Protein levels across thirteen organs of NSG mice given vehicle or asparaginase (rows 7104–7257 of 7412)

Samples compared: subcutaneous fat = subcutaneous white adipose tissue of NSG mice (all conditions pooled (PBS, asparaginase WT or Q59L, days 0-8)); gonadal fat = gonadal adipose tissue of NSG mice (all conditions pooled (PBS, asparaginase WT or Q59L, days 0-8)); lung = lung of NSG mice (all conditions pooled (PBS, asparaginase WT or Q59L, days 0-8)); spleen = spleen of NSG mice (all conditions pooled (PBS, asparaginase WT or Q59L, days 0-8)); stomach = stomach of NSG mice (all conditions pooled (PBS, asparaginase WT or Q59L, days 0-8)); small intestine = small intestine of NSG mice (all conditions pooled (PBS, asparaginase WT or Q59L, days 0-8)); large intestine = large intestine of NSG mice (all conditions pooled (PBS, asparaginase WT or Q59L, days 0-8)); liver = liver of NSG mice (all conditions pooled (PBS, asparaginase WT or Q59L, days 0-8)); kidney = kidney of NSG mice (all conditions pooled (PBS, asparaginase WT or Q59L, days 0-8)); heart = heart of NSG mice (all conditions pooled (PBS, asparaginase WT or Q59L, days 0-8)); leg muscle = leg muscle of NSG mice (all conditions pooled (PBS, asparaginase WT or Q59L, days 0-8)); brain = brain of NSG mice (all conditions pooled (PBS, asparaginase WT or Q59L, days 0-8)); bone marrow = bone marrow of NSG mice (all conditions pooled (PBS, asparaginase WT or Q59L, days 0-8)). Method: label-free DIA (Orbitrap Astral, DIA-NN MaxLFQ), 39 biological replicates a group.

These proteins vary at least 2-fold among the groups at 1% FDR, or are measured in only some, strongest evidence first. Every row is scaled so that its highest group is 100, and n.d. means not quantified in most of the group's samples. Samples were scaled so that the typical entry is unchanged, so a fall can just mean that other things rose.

gene name	name	subcutaneous fat	gonadal fat	lung	spleen	stomach	small intestine	large intestine	liver	kidney	heart	leg muscle	brain	bone marrow
Hps5	BLOC-2 complex member HPS5	n.d.	83	86	78	44	n.d.	73	n.d.	100	n.d.	n.d.	n.d.	n.d.
Nr2f2	COUP transcription factor 2	n.d.	48	68	n.d.	100	n.d.	44	n.d.	79	n.d.	n.d.	50	n.d.
Fut2	Galactoside alpha-(1,2)-fucosyltransferase 2	n.d.	n.d.	n.d.	n.d.	38	n.d.	100	n.d.	n.d.	n.d.	n.d.	n.d.	n.d.
Psmc3ip	Homologous-pairing protein 2 homolog	n.d.	49	n.d.	70	n.d.	n.d.	100	71	75	n.d.	n.d.	n.d.	97
Gprasp1	G-protein coupled receptor-associated sorting protein 1	n.d.	n.d.	58	n.d.	49	n.d.	79	n.d.	n.d.	n.d.	n.d.	100	n.d.
Cacna2d3	Voltage-dependent calcium channel subunit alpha-2/delta-3	n.d.	n.d.	n.d.	n.d.	n.d.	n.d.	n.d.	56	n.d.	n.d.	n.d.	100	n.d.
Pah	Phenylalanine-4-hydroxylase	n.d.	n.d.	n.d.	n.d.	n.d.	n.d.	n.d.	79	100	n.d.	n.d.	n.d.	n.d.
Hycc1	Hyccin	n.d.	89	81	99	n.d.	n.d.	n.d.	n.d.	n.d.	n.d.	n.d.	48	100
Stxbp4	Syntaxin-binding protein 4	n.d.	n.d.	n.d.	n.d.	n.d.	n.d.	n.d.	n.d.	100	n.d.	n.d.	44	n.d.
Gm1123	CAR-like soluble protein	n.d.	n.d.	n.d.	n.d.	n.d.	53	100	n.d.	n.d.	n.d.	n.d.	n.d.	n.d.
Il36g	Interleukin-36 gamma	n.d.	n.d.	39	56	100	n.d.	n.d.	n.d.	n.d.	n.d.	n.d.	n.d.	78
Camlg	Guided entry of tail-anchored proteins factor CAMLG	n.d.	82	67	49	n.d.	n.d.	52	n.d.	n.d.	n.d.	n.d.	100	n.d.
Brpf1	Peregrin	n.d.	n.d.	80	n.d.	40	100	74	n.d.	n.d.	n.d.	n.d.	n.d.	n.d.
Myrip	Rab effector MyRIP	n.d.	n.d.	66	n.d.	n.d.	n.d.	40	n.d.	n.d.	n.d.	n.d.	100	n.d.
Usp33	Ubiquitin carboxyl-terminal hydrolase 33	n.d.	58	100	n.d.	n.d.	79	61	81	46	n.d.	n.d.	60	n.d.
Prdm2	PR domain zinc finger protein 2	n.d.	50	72	n.d.	n.d.	100	71	76	57	n.d.	n.d.	n.d.	n.d.
Slc18a3	Vesicular acetylcholine transporter	n.d.	n.d.	n.d.	n.d.	100	n.d.	50	n.d.	n.d.	n.d.	n.d.	84	n.d.
Hemgn	Hemogen	n.d.	n.d.	n.d.	100	n.d.	n.d.	n.d.	n.d.	n.d.	n.d.	n.d.	n.d.	66
Usp45	Ubiquitin carboxyl-terminal hydrolase 45	n.d.	n.d.	n.d.	94	n.d.	n.d.	n.d.	n.d.	n.d.	n.d.	n.d.	48	100
Garem1	GRB2-associated and regulator of MAPK protein	n.d.	n.d.	n.d.	49	n.d.	66	49	100	77	n.d.	n.d.	89	56
B1ARW8	Uncharacterized protein C1orf122 homolog	n.d.	78	n.d.	n.d.	n.d.	n.d.	77	100	n.d.	n.d.	n.d.	45	n.d.
Pcgf6	Polycomb group RING finger protein 6	n.d.	n.d.	n.d.	n.d.	n.d.	n.d.	n.d.	n.d.	100	39	n.d.	n.d.	n.d.
Tfcp2	Alpha-globin transcription factor CP2	71	60	61	50	45	n.d.	51	64	100	n.d.	n.d.	80	n.d.
Tada3	Transcriptional adapter 3	n.d.	51	64	n.d.	70	100	87	100	65	n.d.	n.d.	47	86
Cpxm1	Probable carboxypeptidase X1	100	50	46	n.d.	n.d.	n.d.	n.d.	n.d.	n.d.	n.d.	n.d.	n.d.	n.d.
Pomgnt1	Protein O-linked-mannose beta-1,2-N-acetylglucosaminyltransferase 1	100	91	n.d.	n.d.	92	n.d.	57	n.d.	n.d.	n.d.	n.d.	44	n.d.
Scel	Sciellin	n.d.	n.d.	66	n.d.	100	n.d.	n.d.	n.d.	n.d.	n.d.	n.d.	n.d.	n.d.
Pex10	Peroxisome biogenesis factor 10	83	84	n.d.	n.d.	n.d.	n.d.	n.d.	n.d.	100	n.d.	n.d.	47	n.d.
Slco1a1	Solute carrier organic anion transporter family member 1A1	n.d.	n.d.	n.d.	n.d.	n.d.	n.d.	n.d.	100	62	n.d.	n.d.	n.d.	n.d.
Smap	Small acidic protein	n.d.	46	46	n.d.	56	100	n.d.	n.d.	60	n.d.	n.d.	52	n.d.
Jmjd1c	Probable JmjC domain-containing histone demethylation protein 2C	n.d.	49	67	89	n.d.	100	57	89	57	n.d.	n.d.	60	73
Ifrd1	Interferon-related developmental regulator 1	80	64	77	n.d.	n.d.	n.d.	44	n.d.	n.d.	n.d.	n.d.	n.d.	100
Amotl2	Angiomotin-like protein 2	100	96	74	n.d.	54	n.d.	48	n.d.	68	72	n.d.	n.d.	n.d.
Hpdl	4-hydroxyphenylpyruvate dioxygenase-like protein	n.d.	n.d.	n.d.	n.d.	n.d.	n.d.	44	n.d.	n.d.	100	n.d.	n.d.	n.d.
Myl7	Myosin regulatory light chain 2, atrial isoform	n.d.	n.d.	24	n.d.	n.d.	n.d.	n.d.	n.d.	n.d.	100	n.d.	n.d.	n.d.
Mptx1	Mucosal pentraxin	n.d.	n.d.	n.d.	n.d.	n.d.	37	100	n.d.	n.d.	n.d.	n.d.	n.d.	n.d.
Tmem161b	Transmembrane protein 161B	n.d.	n.d.	n.d.	n.d.	100	n.d.	n.d.	n.d.	n.d.	n.d.	n.d.	46	n.d.
Pwwp3a	PWWP domain-containing DNA repair factor 3A	n.d.	89	100	n.d.	n.d.	n.d.	46	n.d.	n.d.	n.d.	n.d.	57	80
Casp12	Caspase-12	61	53	55	44	52	56	54	n.d.	n.d.	n.d.	100	n.d.	n.d.
Dnmbp	Dynamin-binding protein	n.d.	61	85	67	53	68	69	73	n.d.	n.d.	n.d.	47	100
Smg7	Nonsense-mediated mRNA decay factor SMG7	n.d.	n.d.	n.d.	100	48	n.d.	47	n.d.	n.d.	n.d.	n.d.	89	77
Clec11a	C-type lectin domain family 11 member A	82	49	100	50	n.d.	n.d.	n.d.	n.d.	n.d.	n.d.	n.d.	n.d.	n.d.
Fam83f	Protein FAM83F	n.d.	n.d.	n.d.	n.d.	n.d.	100	44	n.d.	n.d.	n.d.	n.d.	n.d.	n.d.
Vcpkmt	Protein N-lysine methyltransferase METTL21D	n.d.	49	n.d.	100	79	n.d.	52	n.d.	n.d.	n.d.	n.d.	64	95
Bud13	BUD13 homolog	n.d.	41	59	74	n.d.	89	77	n.d.	74	n.d.	n.d.	70	100
Itln1	Intelectin-1a	n.d.	n.d.	n.d.	n.d.	n.d.	58	100	n.d.	n.d.	n.d.	n.d.	n.d.	n.d.
Alpk3	Alpha-protein kinase 3	n.d.	n.d.	n.d.	n.d.	n.d.	n.d.	n.d.	n.d.	n.d.	83	100	n.d.	n.d.
Ggps1	Geranylgeranyl pyrophosphate synthase	100	82	66	75	44	n.d.	50	n.d.	n.d.	n.d.	n.d.	62	71
Taf6	Transcription initiation factor TFIID subunit 6	72	53	85	100	67	n.d.	65	n.d.	n.d.	n.d.	n.d.	46	74
Anapc10	Anaphase-promoting complex subunit 10	n.d.	n.d.	47	85	n.d.	91	67	n.d.	n.d.	n.d.	n.d.	n.d.	100
Sugp2	SURP and G-patch domain-containing protein 2	94	n.d.	n.d.	47	n.d.	n.d.	44	n.d.	n.d.	n.d.	74	100	n.d.
Nab1	NGFI-A-binding protein 1	n.d.	n.d.	n.d.	n.d.	n.d.	100	48	n.d.	55	n.d.	n.d.	n.d.	n.d.
Helz	Probable helicase with zinc finger domain	n.d.	n.d.	44	76	n.d.	100	45	n.d.	n.d.	n.d.	n.d.	54	78
Cdkl5	Cyclin-dependent kinase-like 5	n.d.	n.d.	43	n.d.	n.d.	n.d.	n.d.	n.d.	n.d.	n.d.	n.d.	100	n.d.
Matn4	Matrilin-4	n.d.	n.d.	50	n.d.	n.d.	n.d.	50	n.d.	n.d.	n.d.	n.d.	100	n.d.
Slc22a28	Predicted gene, EG434674	n.d.	n.d.	n.d.	n.d.	n.d.	n.d.	n.d.	100	83	n.d.	n.d.	n.d.	n.d.
Zdhhc18	Palmitoyltransferase ZDHHC18	n.d.	n.d.	100	43	n.d.	n.d.	n.d.	n.d.	n.d.	n.d.	n.d.	50	41
Nav2		n.d.	n.d.	65	n.d.	69	n.d.	44	86	100	n.d.	n.d.	n.d.	n.d.
Vma12	Vacuolar ATPase assembly protein VMA12	n.d.	n.d.	n.d.	52	70	n.d.	46	100	n.d.	n.d.	n.d.	82	78
Sema6a	Semaphorin-6A	n.d.	n.d.	96	n.d.	n.d.	100	47	n.d.	n.d.	n.d.	n.d.	67	n.d.
Ttc22	Tetratricopeptide repeat protein 22	n.d.	n.d.	n.d.	n.d.	100	n.d.	38	n.d.	n.d.	n.d.	n.d.	n.d.	n.d.
Gabpb1	GA-binding protein subunit beta-1	n.d.	n.d.	47	98	n.d.	n.d.	97	n.d.	n.d.	n.d.	n.d.	n.d.	100
Nucks1	Nuclear ubiquitous casein and cyclin-dependent kinase substrate 1	n.d.	n.d.	n.d.	n.d.	n.d.	100	44	51	75	n.d.	n.d.	n.d.	n.d.
Elovl4	Very long chain fatty acid elongase 4	n.d.	n.d.	n.d.	n.d.	100	n.d.	n.d.	n.d.	n.d.	n.d.	n.d.	48	n.d.
Prr12	Proline-rich protein 12	n.d.	66	77	n.d.	n.d.	74	41	n.d.	n.d.	n.d.	n.d.	100	n.d.
Polr3c	DNA-directed RNA polymerase III subunit RPC3	n.d.	n.d.	72	98	95	n.d.	87	n.d.	100	n.d.	n.d.	45	99
Ift43	Intraflagellar transport protein 43 homolog	n.d.	n.d.	34	n.d.	n.d.	n.d.	n.d.	n.d.	100	n.d.	n.d.	n.d.	n.d.
Saa1	Serum amyloid A-1 protein	68	n.d.	43	n.d.	n.d.	n.d.	50	73	76	100	n.d.	n.d.	n.d.
Phf23	PHD finger protein 23	n.d.	n.d.	51	100	n.d.	97	47	n.d.	n.d.	n.d.	n.d.	58	72
Ncoa6	Nuclear receptor coactivator 6	n.d.	n.d.	44	n.d.	n.d.	100	63	n.d.	71	n.d.	n.d.	n.d.	n.d.
Myh7b	Myosin-7B	n.d.	n.d.	n.d.	n.d.	n.d.	n.d.	n.d.	n.d.	n.d.	n.d.	100	52	n.d.
Cldn18	Claudin-18	n.d.	n.d.	100	n.d.	76	n.d.	n.d.	n.d.	n.d.	n.d.	n.d.	n.d.	n.d.
Senp7	Sentrin-specific protease 7	n.d.	n.d.	59	90	n.d.	n.d.	45	n.d.	n.d.	n.d.	n.d.	97	100
Nphp1	Nephrocystin-1	n.d.	100	66	n.d.	n.d.	n.d.	50	n.d.	n.d.	n.d.	n.d.	85	n.d.
Cdadc1	Cytidine and dCMP deaminase domain-containing protein 1	80	93	n.d.	n.d.	n.d.	n.d.	n.d.	n.d.	n.d.	n.d.	100	n.d.	n.d.
Insl3	Insulin-like 3	n.d.	100	n.d.	n.d.	n.d.	n.d.	n.d.	n.d.	50	n.d.	n.d.	n.d.	n.d.
Iqsec3	IQ motif and SEC7 domain-containing protein 3	n.d.	n.d.	n.d.	n.d.	n.d.	n.d.	46	n.d.	n.d.	n.d.	n.d.	100	n.d.
Ydjc	Carbohydrate deacetylase	n.d.	n.d.	n.d.	n.d.	n.d.	n.d.	48	n.d.	n.d.	n.d.	n.d.	100	n.d.
Notch1	Neurogenic locus notch homolog protein 1	49	55	100	n.d.	n.d.	n.d.	n.d.	n.d.	n.d.	n.d.	n.d.	n.d.	n.d.
Hebp2	Heme-binding protein 2	n.d.	n.d.	n.d.	n.d.	100	n.d.	46	n.d.	n.d.	n.d.	n.d.	45	n.d.
Abcb4	Phosphatidylcholine translocator ABCB4	n.d.	n.d.	n.d.	49	n.d.	n.d.	n.d.	100	n.d.	n.d.	n.d.	n.d.	43
Bms1	BMS1 homolog, ribosome assembly protein (Yeast)	49	55	56	53	64	n.d.	54	100	40	n.d.	n.d.	n.d.	57
Cgas	Cyclic GMP-AMP synthase	n.d.	n.d.	49	n.d.	74	100	81	n.d.	n.d.	n.d.	n.d.	n.d.	n.d.
Limk1	LIM domain kinase 1	43	n.d.	43	53	n.d.	n.d.	n.d.	n.d.	n.d.	n.d.	n.d.	100	n.d.
Relb	Transcription factor RelB	n.d.	n.d.	44	100	n.d.	89	68	n.d.	n.d.	n.d.	n.d.	n.d.	n.d.
Fgfbp1	Fibroblast growth factor-binding protein 1	n.d.	n.d.	n.d.	n.d.	100	n.d.	66	n.d.	n.d.	n.d.	n.d.	n.d.	n.d.
Kcnmb1	Calcium-activated potassium channel subunit beta-1	n.d.	n.d.	n.d.	n.d.	100	n.d.	50	n.d.	n.d.	n.d.	n.d.	n.d.	n.d.
Rep15	Rab15 effector protein	n.d.	n.d.	n.d.	n.d.	86	n.d.	100	n.d.	n.d.	n.d.	n.d.	n.d.	n.d.
Ptpn21	Tyrosine-protein phosphatase non-receptor type 21	n.d.	74	100	n.d.	63	n.d.	49	64	69	n.d.	n.d.	n.d.	n.d.
Utp11	Probable U3 small nucleolar RNA-associated protein 11	n.d.	n.d.	n.d.	n.d.	n.d.	100	49	n.d.	n.d.	n.d.	n.d.	n.d.	n.d.
Cela3b	Chymotrypsin-like elastase family member 3B	n.d.	n.d.	n.d.	64	46	100	n.d.	n.d.	n.d.	n.d.	n.d.	n.d.	n.d.
Ifit1bl1	Interferon induced protein with tetratricpeptide repeats 1B like 1	n.d.	n.d.	n.d.	n.d.	n.d.	100	66	n.d.	n.d.	n.d.	n.d.	n.d.	n.d.
Fam120b	Constitutive coactivator of peroxisome proliferator-activated receptor gamma	n.d.	50	57	52	74	n.d.	55	n.d.	n.d.	n.d.	n.d.	100	n.d.
Cyp4f40	Cytochrome P450, family 4, subfamily f, polypeptide 40	n.d.	n.d.	n.d.	n.d.	n.d.	100	66	n.d.	n.d.	n.d.	n.d.	n.d.	n.d.
Nnmt	Nicotinamide N-methyltransferase	88	100	n.d.	n.d.	n.d.	n.d.	n.d.	n.d.	n.d.	n.d.	n.d.	n.d.	n.d.
Tox2	TOX high mobility group box family member 2	n.d.	n.d.	100	n.d.	n.d.	n.d.	n.d.	n.d.	n.d.	n.d.	n.d.	48	n.d.
Aldh8a1	2-aminomuconic semialdehyde dehydrogenase	n.d.	n.d.	n.d.	n.d.	n.d.	n.d.	n.d.	87	100	n.d.	n.d.	n.d.	n.d.
Itga11	Integrin alpha-11	n.d.	n.d.	n.d.	85	46	n.d.	51	n.d.	n.d.	n.d.	n.d.	n.d.	100
Gm4952	Glycine N-acyltransferase-like protein	n.d.	n.d.	n.d.	n.d.	n.d.	n.d.	n.d.	100	60	n.d.	n.d.	n.d.	n.d.
Hmga2	High mobility group protein HMGI-C	n.d.	52	50	n.d.	78	71	72	73	n.d.	n.d.	n.d.	100	n.d.
Tlcd3a	TLC domain-containing protein 3A	n.d.	n.d.	n.d.	n.d.	100	n.d.	49	n.d.	n.d.	n.d.	n.d.	n.d.	n.d.
Nhej1	Non-homologous end-joining factor 1	n.d.	100	46	n.d.	n.d.	n.d.	60	n.d.	n.d.	n.d.	n.d.	n.d.	n.d.
Slc10a2	Ileal sodium/bile acid cotransporter	n.d.	n.d.	n.d.	n.d.	n.d.	78	n.d.	n.d.	100	n.d.	n.d.	n.d.	n.d.
Adamtsl1	ADAMTS-like protein 1	n.d.	n.d.	100	n.d.	75	n.d.	47	n.d.	n.d.	n.d.	n.d.	n.d.	n.d.
Ighmbp2	DNA-binding protein SMUBP-2	n.d.	n.d.	49	n.d.	n.d.	n.d.	n.d.	100	n.d.	n.d.	n.d.	n.d.	n.d.
Gon4l	GON-4-like protein	n.d.	n.d.	62	73	45	n.d.	60	n.d.	n.d.	n.d.	n.d.	86	100
Cyp3a25	Cytochrome P450 3A25	n.d.	n.d.	n.d.	n.d.	n.d.	77	n.d.	100	n.d.	n.d.	n.d.	n.d.	n.d.
Tsc22d2	TSC22 domain family protein 2	n.d.	100	n.d.	n.d.	49	n.d.	49	88	n.d.	n.d.	n.d.	75	n.d.
Stx11	Syntaxin-11	n.d.	n.d.	100	85	n.d.	n.d.	n.d.	n.d.	n.d.	n.d.	n.d.	n.d.	86
Adh6a	Alcohol dehydrogenase 6A (class V)	n.d.	n.d.	n.d.	n.d.	57	100	n.d.	n.d.	n.d.	n.d.	n.d.	n.d.	n.d.
Ugt1a9	UDP-glucuronosyltransferase 1A9	n.d.	n.d.	n.d.	n.d.	n.d.	n.d.	n.d.	94	100	n.d.	n.d.	n.d.	n.d.
Slc6a14	Sodium- and chloride-dependent neutral and basic amino acid transporter B(0+)	n.d.	n.d.	100	n.d.	n.d.	n.d.	94	n.d.	n.d.	n.d.	n.d.	n.d.	n.d.
Itgb1bp2	Integrin beta-1-binding protein 2	n.d.	n.d.	n.d.	n.d.	n.d.	n.d.	n.d.	n.d.	n.d.	100	97	n.d.	n.d.
Reg4	Regenerating islet-derived protein 4	n.d.	n.d.	n.d.	n.d.	n.d.	100	74	n.d.	n.d.	n.d.	n.d.	n.d.	n.d.
Gng3	Guanine nucleotide-binding protein G(I)/G(S)/G(O) subunit gamma-3	n.d.	n.d.	n.d.	n.d.	n.d.	n.d.	n.d.	n.d.	n.d.	n.d.	n.d.	100	n.d.
Prtn3	Myeloblastin	n.d.	n.d.	n.d.	n.d.	n.d.	n.d.	n.d.	n.d.	n.d.	n.d.	n.d.	n.d.	100
Slc6a20b	Sodium- and chloride-dependent transporter XTRP3B	n.d.	n.d.	n.d.	n.d.	n.d.	n.d.	n.d.	n.d.	100	n.d.	n.d.	n.d.	n.d.
Cntnap1	Contactin-associated protein 1	n.d.	n.d.	n.d.	n.d.	n.d.	n.d.	n.d.	n.d.	n.d.	n.d.	n.d.	100	n.d.
Muc5ac	Mucin-2	n.d.	n.d.	n.d.	n.d.	100	n.d.	n.d.	n.d.	n.d.	n.d.	n.d.	n.d.	n.d.
Gng13	Guanine nucleotide-binding protein G(I)/G(S)/G(O) subunit gamma-13	n.d.	n.d.	n.d.	n.d.	n.d.	n.d.	n.d.	n.d.	n.d.	n.d.	n.d.	100	n.d.
Polr1e	DNA-directed RNA polymerase I subunit RPA49	n.d.	n.d.	n.d.	n.d.	n.d.	n.d.	n.d.	100	n.d.	n.d.	n.d.	n.d.	n.d.
Nat8	N-acetyltransferase 8	n.d.	n.d.	n.d.	n.d.	n.d.	n.d.	n.d.	n.d.	100	n.d.	n.d.	n.d.	n.d.
Ces3b	Carboxylesterase 3B	n.d.	n.d.	n.d.	n.d.	n.d.	n.d.	n.d.	100	n.d.	n.d.	n.d.	n.d.	n.d.
Fxyd2	Sodium/potassium-transporting ATPase subunit gamma	n.d.	n.d.	n.d.	n.d.	n.d.	n.d.	n.d.	n.d.	100	n.d.	n.d.	n.d.	n.d.
Nrxn1	Neurexin-1	n.d.	n.d.	n.d.	n.d.	n.d.	n.d.	n.d.	n.d.	n.d.	n.d.	n.d.	100	n.d.
Kdm6b	Lysine-specific demethylase 6B	n.d.	n.d.	n.d.	n.d.	n.d.	n.d.	n.d.	n.d.	100	n.d.	n.d.	n.d.	n.d.
Aqp5	Aquaporin-5	n.d.	n.d.	100	n.d.	n.d.	n.d.	n.d.	n.d.	n.d.	n.d.	n.d.	n.d.	n.d.
Sypl2	Synaptophysin-like protein 2	n.d.	n.d.	n.d.	n.d.	n.d.	n.d.	n.d.	n.d.	n.d.	n.d.	100	n.d.	n.d.
Slc30a3	Probable proton-coupled zinc antiporter SLC30A3	n.d.	n.d.	n.d.	n.d.	n.d.	n.d.	n.d.	n.d.	n.d.	n.d.	n.d.	100	n.d.
Dlg4	Disks large homolog 4	n.d.	n.d.	n.d.	n.d.	n.d.	n.d.	n.d.	n.d.	n.d.	n.d.	n.d.	100	n.d.
Ermn	Ermin	n.d.	n.d.	n.d.	n.d.	n.d.	n.d.	n.d.	n.d.	n.d.	n.d.	n.d.	100	n.d.
Akr1c6	Estradiol 17 beta-dehydrogenase 5	n.d.	n.d.	n.d.	n.d.	n.d.	n.d.	n.d.	100	n.d.	n.d.	n.d.	n.d.	n.d.
Nlgn3	Neuroligin-3	n.d.	n.d.	n.d.	n.d.	n.d.	n.d.	n.d.	n.d.	n.d.	n.d.	n.d.	100	n.d.
Lingo1	Leucine-rich repeat and immunoglobulin-like domain-containing nogo receptor-interacting protein 1	n.d.	n.d.	n.d.	n.d.	n.d.	n.d.	n.d.	n.d.	n.d.	n.d.	n.d.	100	n.d.
Prr33	Proline-rich protein 33	n.d.	n.d.	n.d.	n.d.	n.d.	n.d.	n.d.	n.d.	n.d.	n.d.	100	n.d.	n.d.
Amer2	APC membrane recruitment protein 2	n.d.	n.d.	n.d.	n.d.	n.d.	n.d.	n.d.	n.d.	n.d.	n.d.	n.d.	100	n.d.
Camkv	CaM kinase-like vesicle-associated protein	n.d.	n.d.	n.d.	n.d.	n.d.	n.d.	n.d.	n.d.	n.d.	n.d.	n.d.	100	n.d.
Slc6a11	Sodium- and chloride-dependent GABA transporter 3	n.d.	n.d.	n.d.	n.d.	n.d.	n.d.	n.d.	n.d.	n.d.	n.d.	n.d.	100	n.d.
Sult2a8	Sulfotransferase 2A8	n.d.	n.d.	n.d.	n.d.	n.d.	n.d.	n.d.	100	n.d.	n.d.	n.d.	n.d.	n.d.
Bpifb1	BPI fold-containing family B member 1	n.d.	n.d.	n.d.	n.d.	100	n.d.	n.d.	n.d.	n.d.	n.d.	n.d.	n.d.	n.d.
Gpm6b	Neuronal membrane glycoprotein M6-b	n.d.	n.d.	n.d.	n.d.	n.d.	n.d.	n.d.	n.d.	n.d.	n.d.	n.d.	100	n.d.
Hapln2	Hyaluronan and proteoglycan link protein 2	n.d.	n.d.	n.d.	n.d.	n.d.	n.d.	n.d.	n.d.	n.d.	n.d.	n.d.	100	n.d.
Tnni1	Troponin I, slow skeletal muscle	n.d.	n.d.	n.d.	n.d.	n.d.	n.d.	n.d.	n.d.	n.d.	n.d.	100	n.d.	n.d.
Gkn2	Gastrokine-2	n.d.	n.d.	n.d.	n.d.	100	n.d.	n.d.	n.d.	n.d.	n.d.	n.d.	n.d.	n.d.
Them7	Novel Thioesterase superfamily domain and Saposin A-type domain containing protein (0610012H03Rik)	n.d.	n.d.	n.d.	n.d.	n.d.	n.d.	n.d.	n.d.	100	n.d.	n.d.	n.d.	n.d.
Sftpc	Surfactant protein C	n.d.	n.d.	100	n.d.	n.d.	n.d.	n.d.	n.d.	n.d.	n.d.	n.d.	n.d.	n.d.
Diras1	GTP-binding protein Di-Ras1	n.d.	n.d.	n.d.	n.d.	n.d.	n.d.	n.d.	n.d.	n.d.	n.d.	n.d.	100	n.d.
Urad	2-oxo-4-hydroxy-4-carboxy-5-ureidoimidazoline decarboxylase	n.d.	n.d.	n.d.	n.d.	n.d.	n.d.	n.d.	100	n.d.	n.d.	n.d.	n.d.	n.d.
Slc6a1	Sodium- and chloride-dependent GABA transporter 1	n.d.	n.d.	n.d.	n.d.	n.d.	n.d.	n.d.	n.d.	n.d.	n.d.	n.d.	100	n.d.
Tecrl	Trans-2,3-enoyl-CoA reductase-like	n.d.	n.d.	n.d.	n.d.	n.d.	n.d.	n.d.	n.d.	n.d.	100	n.d.	n.d.	n.d.
Abca6	ATP-binding cassette sub-family A member 6	n.d.	n.d.	n.d.	n.d.	n.d.	n.d.	n.d.	100	n.d.	n.d.	n.d.	n.d.	n.d.
Bcan	Brevican core protein	n.d.	n.d.	n.d.	n.d.	n.d.	n.d.	n.d.	n.d.	n.d.	n.d.	n.d.	100	n.d.
Nrxn2	Neurexin-2	n.d.	n.d.	n.d.	n.d.	n.d.	n.d.	n.d.	n.d.	n.d.	n.d.	n.d.	100	n.d.
Hao1	2-Hydroxyacid oxidase 1	n.d.	n.d.	n.d.	n.d.	n.d.	n.d.	n.d.	100	n.d.	n.d.	n.d.	n.d.	n.d.